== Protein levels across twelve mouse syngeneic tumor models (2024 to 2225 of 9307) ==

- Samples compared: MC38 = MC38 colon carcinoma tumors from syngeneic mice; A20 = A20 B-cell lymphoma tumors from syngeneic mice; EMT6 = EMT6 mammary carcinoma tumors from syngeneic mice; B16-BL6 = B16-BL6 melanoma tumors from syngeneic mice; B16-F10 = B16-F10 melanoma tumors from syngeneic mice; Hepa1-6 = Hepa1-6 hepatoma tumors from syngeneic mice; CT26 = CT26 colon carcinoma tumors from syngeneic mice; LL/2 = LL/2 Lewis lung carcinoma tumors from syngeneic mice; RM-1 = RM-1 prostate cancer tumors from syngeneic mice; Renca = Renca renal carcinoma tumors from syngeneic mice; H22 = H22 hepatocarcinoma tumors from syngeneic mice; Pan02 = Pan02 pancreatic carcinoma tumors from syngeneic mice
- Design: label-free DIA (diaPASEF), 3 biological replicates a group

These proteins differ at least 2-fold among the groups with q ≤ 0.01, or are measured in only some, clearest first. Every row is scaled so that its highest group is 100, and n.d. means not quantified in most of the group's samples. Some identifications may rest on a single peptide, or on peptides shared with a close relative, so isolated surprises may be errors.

gene	protein_name	MC38	A20	EMT6	B16-BL6	B16-F10	Hepa1-6	CT26	LL/2	RM-1	Renca	H22	Pan02
Epb41l2	Band 4.1-like protein 2	87	51	62	97	74	100	71	39	62	20	41	62
Ambp	Protein AMBP	12	9	69	40	16	32	29	14	67	34	100	46
Prex1	Phosphatidylinositol 3,4,5-trisphosphate-dependent Rac exchanger 1 protein	76	45	47	19	14	45	31	69	22	47	56	100
Tollip	Toll-interacting protein	50	22	37	85	87	46	36	24	43	100	41	42
Morc2a	ATPase MORC2A	37	100	23	24	25	43	22	45	57	17	59	30
Huwe1	E3 ubiquitin-protein ligase HUWE1	70	33	54	26	21	56	53	60	31	32	100	45
Cgnl1	Cingulin-like protein 1	18	9	58	17	14	100	25	16	28	99	11	28
Col1a1	Collagen alpha-1(I) chain	13	9	84	19	19	37	11	7	19	16	46	100
Serpinb2	Plasminogen activator inhibitor 2, macrophage	2	3	10	14	3	7	6	2	41	2	100	5
Vasp	Vasodilator-stimulated phosphoprotein	27	26	67	28	22	100	35	30	57	46	78	44
Twsg1	Twisted gastrulation protein homolog 1	36	18	42	30	21	13	22	21	34	100	19	22
Atp6v1g1	V-type proton ATPase subunit G 1	36	32	33	100	78	31	27	24	18	59	41	29
Sgcd	Delta-sarcoglycan	10	14	23	85	49	13	44	100	10	9	22	40
Gna11	Guanine nucleotide-binding protein subunit alpha-11	74	17	30	100	87	47	43	32	34	29	23	67
Pzp	Pregnancy zone protein	12	8	44	32	14	34	30	14	26	37	100	34
Sptlc2	Serine palmitoyltransferase 2	32	20	39	78	100	18	31	60	35	54	33	37
Smdt1	Essential MCU regulator, mitochondrial	56	14	81	11	10	71	93	67	61	100	37	75
Aspg	60 kDa lysophospholipase	3	2	18	46	18	n.d.	n.d.	6	n.d.	71	100	n.d.
Srprb	Signal recognition particle receptor subunit beta	35	39	29	57	100	18	33	33	31	17	20	26
Sms	Spermine synthase	32	95	63	16	17	46	54	73	100	41	71	55
Trex1	Three-prime repair exonuclease 1	94	100	72	12	14	32	46	57	59	40	88	83
Arhgap35	Rho GTPase-activating protein 35	47	19	63	95	82	88	68	42	64	37	31	100
Nfatc2	Nuclear factor of activated T-cells, cytoplasmic 2	57	15	36	13	9	25	32	46	19	46	100	64
Tprn	Taperin	14	17	15	18	24	54	18	16	17	76	100	13
Entpd6	Ectonucleoside triphosphate diphosphohydrolase 6	47	71	22	43	100	34	27	25	23	41	22	14
Ndufaf7	Protein arginine methyltransferase NDUFAF7, mitochondrial	94	36	39	74	100	59	59	71	72	43	17	47
Fhip2a	FHF complex subunit HOOK interacting protein 2A	36	19	75	38	29	100	55	38	34	32	36	40
Gdf15	Growth/differentiation factor 15	n.d.	n.d.	30	100	n.d.	17	n.d.	n.d.	n.d.	42	n.d.	1
Mthfd1l	Monofunctional C1-tetrahydrofolate synthase, mitochondrial	100	96	35	55	99	43	71	50	47	83	29	21
Sema3a	Semaphorin-3A	100	n.d.	69	37	33	24	62	41	7	13	9	24
Tgfbr2	TGF-beta receptor type-2	100	20	55	45	23	27	32	30	25	16	17	56
Scpep1	Retinoid-inducible serine carboxypeptidase	60	36	27	74	100	23	23	24	25	41	23	41
Emc10	ER membrane protein complex subunit 10	76	41	39	80	100	28	56	38	41	16	35	37
Cpped1	Serine/threonine-protein phosphatase CPPED1	36	16	38	47	26	71	49	22	35	57	100	55
H2-DMb1	Class II histocompatibility antigen, M beta 1 chain	88	100	17	8	10	66	15	92	20	78	44	74
Cnot8	CCR4-NOT transcription complex subunit 8	45	100	29	15	22	37	41	35	39	26	35	38
Tpp1	Tripeptidyl-peptidase 1	81	18	21	88	100	63	43	46	54	38	23	55
Nkrf	NF-kappa-B-repressing factor	64	100	15	39	52	21	38	77	33	22	21	22
Myl9	Myosin regulatory light polypeptide 9	11	12	100	17	31	19	10	11	6	14	19	61
Socs7	Suppressor of cytokine signaling 7	22	100	11	9	15	11	16	14	17	16	7	14
Map1lc3a	Microtubule-associated protein 1 light chain 3 alpha	100	10	57	25	31	27	14	9	84	63	16	66
Dcaf1	DDB1- and CUL4-associated factor 1	48	36	40	35	68	61	46	100	69	18	88	34
Ctu2	Cytoplasmic tRNA 2-thiolation protein 2	88	19	60	35	34	100	85	42	46	80	97	48
Mbnl2	Muscleblind-like protein 2	39	13	62	49	59	78	46	37	100	81	81	71
Cmpk1	UMP-CMP kinase	39	100	54	38	20	82	34	48	52	54	48	62
Phactr4	Phosphatase and actin regulator 4	72	29	100	29	16	67	37	68	57	27	75	36
Tspan7	Tetraspanin-7	n.d.	11	13	100	43	10	6	8	8	n.d.	n.d.	7
Kct2	Keratinocyte-associated transmembrane protein 2	32	20	37	100	86	39	17	25	46	18	34	34
Pura	Transcriptional activator protein Pur-alpha	40	39	46	23	17	49	100	53	42	57	34	73
Rhag	Ammonium transporter Rh type A	4	5	12	21	100	6	14	12	2	13	3	2
Tpmt	Thiopurine S-methyltransferase	29	17	44	29	12	100	44	37	22	37	60	35
Lrrc8d	Volume-regulated anion channel subunit LRRC8D	22	100	30	23	31	13	30	22	47	60	27	21
Wdfy1	WD repeat and FYVE domain-containing protein 1	37	24	38	80	100	40	24	18	31	57	24	22
Klkb1	Plasma kallikrein	12	15	71	61	29	45	33	11	17	37	100	38
Ppm1d	Protein phosphatase 1D	27	100	17	26	37	13	35	45	64	21	18	25
Add2	Beta-adducin	8	7	12	25	87	9	15	27	100	10	8	12
Fcho2	F-BAR domain only protein 2	44	20	62	37	28	100	66	63	47	48	73	57
Glce	D-glucuronyl C5-epimerase	100	29	50	30	35	13	98	57	32	98	33	26
Tpd52	Tumor protein D52	68	36	42	45	27	100	15	45	62	62	98	58
Nol12	Nucleolar protein 12	51	55	29	20	24	16	44	60	80	35	100	12
Q8BN57	Protein C3orf33 homolog	54	28	34	100	99	33	68	68	85	48	13	70
Tmem164	Transmembrane protein 164	15	8	16	25	21	7	12	100	14	9	7	11
Nhlrc3	NHL repeat-containing protein 3	32	14	37	23	23	57	32	30	45	100	35	30
Dhrs7	Dehydrogenase/reductase SDR family member 7	53	20	31	23	35	16	50	72	31	100	28	51
Dpysl2	Dihydropyrimidinase-related protein 2	41	20	65	34	24	34	50	64	57	66	43	100
Heatr3	HEAT repeat-containing protein 3	53	66	30	30	21	27	47	49	36	50	100	25
Zc2hc1a	Zinc finger C2HC domain-containing protein 1A	21	9	100	16	10	8	27	25	24	38	31	34
Hccs	Holocytochrome c-type synthase	100	78	29	68	37	25	53	76	41	45	47	16
Pdpr	Pyruvate dehydrogenase phosphatase regulatory subunit, mitochondrial	58	35	36	21	23	100	85	90	49	36	25	68
Card11	Caspase recruitment domain-containing protein 11	6	100	4	n.d.	n.d.	12	5	4	5	4	3	9
Ibtk	Inhibitor of Bruton tyrosine kinase	34	100	18	16	17	41	29	19	43	33	25	22
Clcn3	H(+)/Cl(-) exchange transporter 3	77	78	37	93	100	31	45	41	17	61	35	26
A1bg	Alpha-1B-glycoprotein	3	3	14	17	38	100	6	6	n.d.	1	11	17
Col14a1	Collagen alpha-1(XIV) chain	12	5	64	8	8	51	8	6	5	14	100	51
Homer3	Homer protein homolog 3	46	15	76	77	56	69	63	30	61	100	46	94
Gjb3	Gap junction beta-3 protein	n.d.	n.d.	100	n.d.	n.d.	n.d.	n.d.	n.d.	6	15	57	17
Tlr13	Toll-like receptor 13	100	23	83	17	18	27	80	64	21	60	34	66
Entpd7	Ectonucleoside triphosphate diphosphohydrolase 7	19	40	51	77	100	30	18	24	77	42	15	18
Actg2	Actin, gamma-enteric smooth muscle	2	4	32	2	3	21	1	2	13	5	37	100
Atpsckmt	ATP synthase subunit C lysine N-methyltransferase	87	42	43	93	100	13	52	59	57	70	44	36
Cd55	Complement decay-accelerating factor, GPI-anchored	1	2	5	1	3	1	5	1	2	2	100	3
Nars2	Asparaginyl-tRNA synthetase	52	100	33	53	67	56	45	40	39	46	16	36
Sh2b2	SH2B adapter protein 2	12	100	21	15	12	12	17	13	11	16	14	16
Znf706	Zinc finger protein 706	76	100	19	19	17	6	18	28	38	26	23	24
Canx	Calnexin	29	36	33	100	99	22	26	41	44	20	28	32
Prag1	Inactive tyrosine-protein kinase PRAG1	18	16	100	30	31	52	53	23	37	30	23	45
Txndc11	Thioredoxin domain-containing protein 11	26	51	33	90	100	31	33	31	33	75	16	31
Pcyt1a	Choline-phosphate cytidylyltransferase A	100	21	39	89	78	33	48	43	28	89	40	64
Cmip	C-Maf-inducing protein	75	42	66	16	19	100	54	60	60	41	76	81
Lamb2	Laminin subunit beta-2	19	24	19	100	81	91	18	20	19	67	14	33
Nudt8	Mitochondrial coenzyme A diphosphatase NUDT8	17	100	53	29	29	93	62	23	34	42	29	39
Pfkfb2	6-phosphofructo-2-kinase/fructose-2,6-bisphosphatase 2	43	19	31	54	31	100	17	22	22	34	78	51
Lrch2	Leucine-rich repeat and calponin homology domain-containing protein 2	18	n.d.	n.d.	n.d.	n.d.	n.d.	100	n.d.	n.d.	n.d.	2	4
Ccna2	Cyclin-A2	39	66	22	31	25	19	46	45	23	28	100	14
Acyp1	Acylphosphatase-1	17	100	22	18	19	23	22	23	41	47	23	63
Extl3	Exostosin-like 3	45	55	96	51	86	43	51	35	80	33	17	100
Zfp36l2	mRNA decay activator protein ZFP36L2	100	22	53	20	19	33	57	60	52	27	29	53
Rars2	Probable arginine--tRNA ligase, mitochondrial	55	100	22	45	60	26	40	65	39	31	25	22
Ddx52	Probable ATP-dependent RNA helicase DDX52	35	100	22	26	31	37	35	41	33	24	31	13
Flot2	Flotillin-2	65	14	78	45	59	81	82	52	71	100	69	79
Rab19	Ras-related protein Rab-19	10	100	28	9	11	10	9	17	9	20	7	14
Msi2	RNA-binding protein Musashi homolog 2	38	100	31	64	67	54	33	52	54	62	19	46
Itga1	Integrin alpha-1	17	39	31	100	70	61	27	33	18	51	21	16
Bckdhb	2-oxoisovalerate dehydrogenase subunit beta, mitochondrial	33	100	52	31	47	31	69	38	25	62	43	17
Mtmr10	Myotubularin-related protein 10	65	15	41	95	100	88	75	32	35	42	33	52
Hsd11b1	11-beta-hydroxysteroid dehydrogenase 1	16	7	18	5	5	9	4	6	8	31	24	100
Nfkbia	NF-kappa-B inhibitor alpha	44	100	19	16	9	47	32	59	48	26	26	42
Ect2	Protein ECT2	50	76	27	43	36	38	46	84	28	26	100	15
Entpd1	Ectonucleoside triphosphate diphosphohydrolase 1	75	40	69	14	19	33	45	74	20	42	42	100
Gga2	ADP-ribosylation factor-binding protein GGA2	48	61	31	100	92	31	16	25	32	62	76	35
Tgfb1i1	Transforming growth factor beta-1-induced transcript 1 protein	16	17	100	23	24	69	65	41	13	33	41	81
Clec6a	C-type lectin domain family 6 member A	48	57	24	9	10	29	48	100	29	73	54	61
Espl1	Separin	38	71	23	31	28	18	46	59	26	38	100	18
Dmac2l	ATP synthase subunit s, mitochondrial	59	50	21	78	91	48	31	100	58	69	21	40
Ppip5k1	Inositol hexakisphosphate and diphosphoinositol-pentakisphosphate kinase 1	15	29	24	23	18	16	31	19	11	100	27	23
Prxl2b	Prostamide/prostaglandin F synthase	59	53	34	16	10	54	24	78	20	51	70	100
Fmo1	Flavin-containing monooxygenase 1	5	14	11	4	9	8	5	12	5	9	9	100
Ackr3	Atypical chemokine receptor 3	15	7	76	11	13	7	84	26	7	8	26	100
Casp7	Caspase-7	35	50	94	19	17	100	52	19	50	39	24	57
Abr	Active breakpoint cluster region-related protein	39	21	55	65	32	31	50	30	74	100	24	95
C3ar1	C3a anaphylatoxin chemotactic receptor	78	9	79	12	13	24	76	78	21	90	41	100
Ctnnal1	Alpha-catulin	25	16	56	37	39	42	59	25	23	80	100	25
Abhd18	Protein ABHD18	32	46	36	74	100	19	n.d.	36	30	n.d.	22	5
Ttc39c	Tetratricopeptide repeat protein 39C	55	23	100	15	n.d.	24	51	25	19	8	18	51
Stam	Signal transducing adapter molecule 1	46	21	34	51	35	53	53	39	61	59	100	64
Isg15	Ubiquitin-like protein ISG15	29	10	68	24	16	20	44	20	100	53	48	44
Ocrl	Inositol polyphosphate 5-phosphatase OCRL	83	19	59	85	63	74	100	63	66	65	52	97
Tut7	Terminal uridylyltransferase 7	17	39	80	45	39	100	43	59	55	35	53	63
Abhd17b	Alpha/beta hydrolase domain-containing protein 17B	25	100	27	28	30	15	31	26	21	24	16	14
Eml4	Echinoderm microtubule-associated protein-like 4	30	100	36	21	21	85	24	47	57	58	34	55
Selenoo	Protein adenylyltransferase SelO, mitochondrial	17	34	27	39	36	35	48	40	26	100	34	85
Tbc1d8b	TBC1 domain family member 8B	77	22	100	65	25	54	65	41	43	75	83	75
Akr1b7	Aldo-keto reductase family 1 member B7	42	8	55	95	37	73	50	61	75	80	61	100
Hs2st1	Heparan sulfate 2-O-sulfotransferase 1	50	17	24	65	100	21	35	44	47	34	16	39
P3h2	Prolyl 3-hydroxylase 2	34	10	34	100	49	15	15	13	16	56	34	37
Cd72	B-cell differentiation antigen CD72	100	60	64	23	50	11	45	68	17	39	20	89
Dok1	Docking protein 1	40	18	39	26	47	24	39	100	82	38	71	74
Rapgef4	Rap guanine nucleotide exchange factor 4	n.d.	n.d.	n.d.	100	77	9	7	6	9	n.d.	n.d.	3
Galt	Galactose-1-phosphate uridylyltransferase	24	34	29	25	14	92	16	23	22	31	100	33
Bicd1	Protein bicaudal D homolog 1	51	21	27	100	77	49	24	61	21	35	36	31
Hrg	Histidine-rich glycoprotein	17	16	98	77	34	53	35	14	49	39	100	56
Tyms	Thymidylate synthase	17	100	83	81	39	23	58	30	40	28	60	42
H60b	Histocompatibility antigen 60b	n.d.	100	33	n.d.	4	4	80	n.d.	n.d.	20	n.d.	n.d.
Klc4	Kinesin light chain 4	28	45	35	29	22	100	19	34	38	76	34	42
Dnph1	5-hydroxymethyl-dUMP N-hydrolase	100	48	22	95	64	23	75	60	23	23	38	16
Cox20	Cytochrome c oxidase assembly protein COX20, mitochondrial	49	17	26	100	87	21	53	51	27	19	21	43
Lzts2	Leucine zipper putative tumor suppressor 2	22	9	23	56	100	45	28	32	33	31	27	29
Pomt1	Protein O-mannosyl-transferase 1	71	23	33	63	100	21	37	36	44	17	27	63
Nfkbie	NF-kappa-B inhibitor epsilon	49	100	58	18	16	63	48	51	31	42	43	72
Uhrf2	E3 ubiquitin-protein ligase UHRF2	55	100	63	23	34	95	27	18	44	20	25	58
Cdk14	Cyclin-dependent kinase 14	43	6	82	25	9	11	100	28	15	20	29	68
Mia3	Transport and Golgi organization protein 1 homolog	35	31	39	70	100	25	39	59	38	38	20	39
Hsd17b7	3-keto-steroid reductase/17-beta-hydroxysteroid dehydrogenase 7	25	25	64	41	57	16	34	46	33	100	22	33
Grpel2	GrpE protein homolog 2, mitochondrial	46	93	29	34	40	100	27	22	29	16	37	17
Slc39a14	Metal cation symporter ZIP14	23	31	100	38	53	12	63	45	34	24	57	32
Spr	Sepiapterin reductase	30	18	40	68	42	100	60	61	27	37	46	59
Nipbl	Nipped-B-like protein	87	100	58	23	20	72	56	54	67	70	92	56
Ddx49	Probable ATP-dependent RNA helicase DDX49	43	100	31	34	36	38	30	59	36	17	52	19
Hs1bp3	HCLS1-binding protein 3	58	20	59	46	50	49	31	100	43	81	36	88
Calhm2	Calcium homeostasis modulator protein 2	38	67	92	31	41	6	10	100	37	84	31	42
Vps13c	Intermembrane lipid transfer protein VPS13C	41	39	63	43	41	23	38	53	23	100	48	51
St3gal1	CMP-N-acetylneuraminate-beta-galactosamide-alpha-2,3-sialyltransferase 1	42	14	84	25	88	65	58	82	90	100	60	35
Ywhag	14-3-3 protein gamma	55	34	65	29	20	83	59	33	55	54	100	50
Nbr1	Next to BRCA1 gene 1 protein	42	30	32	100	92	42	28	14	69	35	31	29
Sccpdh	Saccharopine dehydrogenase-like oxidoreductase	60	20	46	79	80	85	100	76	34	28	16	76
Aldh3b1	Aldehyde dehydrogenase family 3 member B1	41	42	87	13	24	22	49	65	34	100	58	54
Chd1l	Chromodomain-helicase-DNA-binding protein 1-like	44	100	17	44	45	25	54	67	58	47	28	28
Tcea1	Transcription elongation factor A protein 1	36	100	22	26	16	33	39	40	27	27	22	27
Mycbp	c-Myc-binding protein	34	62	50	34	20	84	41	41	38	63	100	33
Cst3	Cystatin-C	30	18	100	20	20	18	53	46	33	31	70	36
Xrcc6	X-ray repair cross-complementing protein 6	62	100	30	87	98	36	68	47	55	60	24	71
Rtn2	Reticulon-2	1	n.d.	4	2	3	10	2	2	12	2	27	100
Pkn2	Serine/threonine-protein kinase N2	39	22	100	35	28	42	59	28	50	23	47	32
Rad18	E3 ubiquitin-protein ligase RAD18	33	52	24	81	60	36	50	20	36	36	100	15
Cdc20	Cell division cycle protein 20 homolog	23	64	29	28	22	29	39	44	55	21	100	12
Chsy1	Chondroitin sulfate synthase 1	100	33	77	50	45	28	39	28	52	13	33	76
Sparc	SPARC	33	13	72	48	67	39	29	39	60	23	48	100
Tec	Tyrosine-protein kinase Tec	12	100	18	12	13	21	9	13	15	27	10	24
G6pdx	Glucose-6-phosphate 1-dehydrogenase X	60	28	100	32	20	45	43	46	38	63	38	58
Dse	Dermatan-sulfate epimerase	62	14	100	34	33	17	36	35	22	21	25	43
Atp1b3	Sodium/potassium-transporting ATPase subunit beta-3	32	65	46	95	100	17	67	46	44	39	36	30
Hip1	Huntingtin-interacting protein 1	52	17	63	76	56	31	92	53	62	65	28	100
Lemd3	Inner nuclear membrane protein Man1	51	96	42	94	100	66	65	83	60	18	38	58
Nenf	Neudesin	64	19	61	85	100	71	65	76	38	72	70	84
Crim1	Cysteine-rich motor neuron 1 protein	19	8	42	31	24	69	44	22	70	39	100	58
Samsn1	SAM domain-containing protein SAMSN-1	15	24	28	13	14	24	16	22	49	19	100	28
Slc25a5	ADP/ATP translocase 2	50	54	25	96	100	20	57	48	27	19	36	22
Fanci	Fanconi anemia group I protein homolog	72	99	20	100	89	69	44	42	24	38	78	21
Pola2	DNA polymerase alpha subunit B	43	100	28	20	21	32	54	82	33	27	53	26
Ggct	Gamma-glutamylcyclotransferase	40	100	13	55	18	35	18	50	47	35	53	59
Tfcp2	Alpha-globin transcription factor CP2	18	28	46	99	100	20	37	42	48	56	28	66
Lrch1	Leucine-rich repeat and calponin homology domain-containing protein 1	53	92	64	35	51	40	71	19	30	43	23	100
Imp4	U3 small nucleolar ribonucleoprotein protein IMP4	60	100	23	37	53	34	44	54	50	17	24	19
Rrm2b	Ribonucleoside-diphosphate reductase subunit M2 B	40	100	14	19	12	30	20	13	23	23	29	22
Trmt13	tRNA:m(4)X modification enzyme TRM13 homolog	34	53	92	18	6	87	100	25	52	71	88	10
Nr2f2	COUP transcription factor 2	47	16	94	52	34	58	79	45	48	22	23	100
Prr11	Proline-rich protein 11	100	54	10	68	70	24	80	68	60	36	47	26
Aarsd1	Alanyl-tRNA editing protein Aarsd1	50	15	32	100	41	67	57	59	32	47	61	55
Rnf170	E3 ubiquitin-protein ligase RNF170	64	37	54	70	100	28	51	60	36	64	14	62
Sh3glb2	Endophilin-B2	22	39	46	39	29	97	57	66	45	50	100	77
Eed	Polycomb protein EED	47	100	21	30	30	25	33	30	31	24	32	20
Alox5ap	Arachidonate 5-lipoxygenase-activating protein	66	13	100	15	14	23	52	75	22	53	78	75